Protein profiles after inducible DYRK1A knockdown in human U251 glioblastoma cells

Human U251 glioblastoma cells carrying a doxycycline-inducible hairpin against DYRK1A were sampled without induction or after 48 h or 72 h of doxycycline, alongside scrambled-hairpin control cells given doxycycline for the same times. Whole-cell proteomes were measured. DYRK1A is a kinase whose loss the study links to reduced cyclin B degradation by the anaphase-promoting complex.

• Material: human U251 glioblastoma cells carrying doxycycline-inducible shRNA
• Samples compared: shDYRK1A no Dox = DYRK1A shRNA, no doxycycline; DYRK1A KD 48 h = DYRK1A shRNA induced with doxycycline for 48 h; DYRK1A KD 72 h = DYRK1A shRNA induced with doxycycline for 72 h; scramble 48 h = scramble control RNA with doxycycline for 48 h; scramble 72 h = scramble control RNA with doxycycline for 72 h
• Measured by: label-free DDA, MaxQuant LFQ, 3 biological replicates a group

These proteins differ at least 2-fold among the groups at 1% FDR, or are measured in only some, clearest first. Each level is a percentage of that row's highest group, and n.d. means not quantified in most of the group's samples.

{"Gene": "SPAG5", "Description": "Sperm-associated antigen 5", "shDYRK1A no Dox": 22, "DYRK1A KD 48 h": 68, "DYRK1A KD 72 h": 56, "scramble 48 h": 100, "scramble 72 h": 69}
{"Gene": "KIFC1", "Description": "Kinesin-like protein KIFC1", "shDYRK1A no Dox": 65, "DYRK1A KD 48 h": 100, "DYRK1A KD 72 h": 84, "scramble 48 h": 29, "scramble 72 h": 71}
{"Gene": "SLC4A7", "Description": "Sodium bicarbonate cotransporter 3", "shDYRK1A no Dox": 100, "DYRK1A KD 48 h": 51, "DYRK1A KD 72 h": 40, "scramble 48 h": 89, "scramble 72 h": 95}
{"Gene": "SLC6A6", "Description": "Sodium- and chloride-dependent taurine transporter", "shDYRK1A no Dox": 100, "DYRK1A KD 48 h": 30, "DYRK1A KD 72 h": 86, "scramble 48 h": 68, "scramble 72 h": 48}
{"Gene": "S100B", "Description": "Protein S100-B", "shDYRK1A no Dox": 100, "DYRK1A KD 48 h": 64, "DYRK1A KD 72 h": 87, "scramble 48 h": 28, "scramble 72 h": 35}
{"Gene": "RRM2", "Description": "Ribonucleoside-diphosphate reductase subunit M2", "shDYRK1A no Dox": 74, "DYRK1A KD 48 h": 80, "DYRK1A KD 72 h": 100, "scramble 48 h": 43, "scramble 72 h": 70}
{"Gene": "CENPF", "Description": "Centromere protein F", "shDYRK1A no Dox": 39, "DYRK1A KD 48 h": 74, "DYRK1A KD 72 h": 100, "scramble 48 h": 34, "scramble 72 h": 63}
{"Gene": "BCKDK", "Description": "Branched-chain alpha-ketoacid dehydrogenase kinase", "shDYRK1A no Dox": 70, "DYRK1A KD 48 h": 45, "DYRK1A KD 72 h": 37, "scramble 48 h": 100, "scramble 72 h": 87}
{"Gene": "NOA1", "Description": "Nitric oxide-associated protein 1", "shDYRK1A no Dox": 31, "DYRK1A KD 48 h": 42, "DYRK1A KD 72 h": "n.d.", "scramble 48 h": 100, "scramble 72 h": 96}
{"Gene": "QTRT2", "Description": "Queuine tRNA-ribosyltransferase accessory subunit 2", "shDYRK1A no Dox": 100, "DYRK1A KD 48 h": 76, "DYRK1A KD 72 h": 66, "scramble 48 h": 33, "scramble 72 h": 31}
{"Gene": "LDLR", "Description": "Low-density lipoprotein receptor", "shDYRK1A no Dox": 35, "DYRK1A KD 48 h": 34, "DYRK1A KD 72 h": 37, "scramble 48 h": 100, "scramble 72 h": 61}
{"Gene": "HACD2", "Description": "Very-long-chain (3R)-3-hydroxyacyl-CoA dehydratase 2", "shDYRK1A no Dox": 100, "DYRK1A KD 48 h": 85, "DYRK1A KD 72 h": 81, "scramble 48 h": 47, "scramble 72 h": 90}
{"Gene": "NFIX", "Description": "Nuclear factor 1 X-type", "shDYRK1A no Dox": 73, "DYRK1A KD 48 h": 55, "DYRK1A KD 72 h": 46, "scramble 48 h": 100, "scramble 72 h": 80}
{"Gene": "SLC44A1", "Description": "Choline transporter-like protein 1", "shDYRK1A no Dox": 100, "DYRK1A KD 48 h": 45, "DYRK1A KD 72 h": 41, "scramble 48 h": 86, "scramble 72 h": 81}
{"Gene": "SMARCAD1", "Description": "SWI/SNF-related matrix-associated actin-dependent regulator of chromatin subfamily A containing DEAD/H box 1", "shDYRK1A no Dox": 64, "DYRK1A KD 48 h": 83, "DYRK1A KD 72 h": 100, "scramble 48 h": 40, "scramble 72 h": 44}
{"Gene": "WNK1", "Description": "Serine/threonine-protein kinase WNK1", "shDYRK1A no Dox": 76, "DYRK1A KD 48 h": 59, "DYRK1A KD 72 h": 100, "scramble 48 h": 41, "scramble 72 h": 56}
{"Gene": "LCP1", "Description": "Plastin-2", "shDYRK1A no Dox": 48, "DYRK1A KD 48 h": 93, "DYRK1A KD 72 h": 56, "scramble 48 h": 100, "scramble 72 h": 75}
{"Gene": "GCLM", "Description": "Glutamate--cysteine ligase regulatory subunit", "shDYRK1A no Dox": 65, "DYRK1A KD 48 h": 65, "DYRK1A KD 72 h": 49, "scramble 48 h": 100, "scramble 72 h": 72}
{"Gene": "CCNB1", "Description": "G2/mitotic-specific cyclin-B1", "shDYRK1A no Dox": 68, "DYRK1A KD 48 h": 85, "DYRK1A KD 72 h": 100, "scramble 48 h": 45, "scramble 72 h": 60}
{"Gene": "UQCRQ", "Description": "Cytochrome b-c1 complex subunit 8", "shDYRK1A no Dox": 91, "DYRK1A KD 48 h": 100, "DYRK1A KD 72 h": 79, "scramble 48 h": 49, "scramble 72 h": 60}
{"Gene": "LRP1", "Description": "Prolow-density lipoprotein receptor-related protein 1", "shDYRK1A no Dox": 100, "DYRK1A KD 48 h": 42, "DYRK1A KD 72 h": 67, "scramble 48 h": 70, "scramble 72 h": 73}
{"Gene": "TWSG1", "Description": "Twisted gastrulation protein homolog 1", "shDYRK1A no Dox": 78, "DYRK1A KD 48 h": 66, "DYRK1A KD 72 h": 47, "scramble 48 h": 100, "scramble 72 h": 91}
{"Gene": "PTPRZ1", "Description": "Receptor-type tyrosine-protein phosphatase zeta", "shDYRK1A no Dox": 100, "DYRK1A KD 48 h": 56, "DYRK1A KD 72 h": 61, "scramble 48 h": 46, "scramble 72 h": 59}
{"Gene": "GOSR2", "Description": "Golgi SNAP receptor complex member 2", "shDYRK1A no Dox": 84, "DYRK1A KD 48 h": 100, "DYRK1A KD 72 h": 73, "scramble 48 h": 47, "scramble 72 h": 48}
{"Gene": "RB1", "Description": "Retinoblastoma-associated protein", "shDYRK1A no Dox": 62, "DYRK1A KD 48 h": 77, "DYRK1A KD 72 h": 100, "scramble 48 h": 50, "scramble 72 h": 51}
{"Gene": "TMX4", "Description": "Thioredoxin-related transmembrane protein 4", "shDYRK1A no Dox": 49, "DYRK1A KD 48 h": 58, "DYRK1A KD 72 h": 60, "scramble 48 h": 100, "scramble 72 h": 71}

Cyclin B1, CENPF and RRM2, proteins associated with cell-cycle progression, are highest after 72 h of knockdown. S100B and QTRT2 are higher in the DYRK1A-hairpin cells than in the scramble cells whether or not doxycycline was given, which points to differences between the separately transduced cell populations rather than to DYRK1A loss.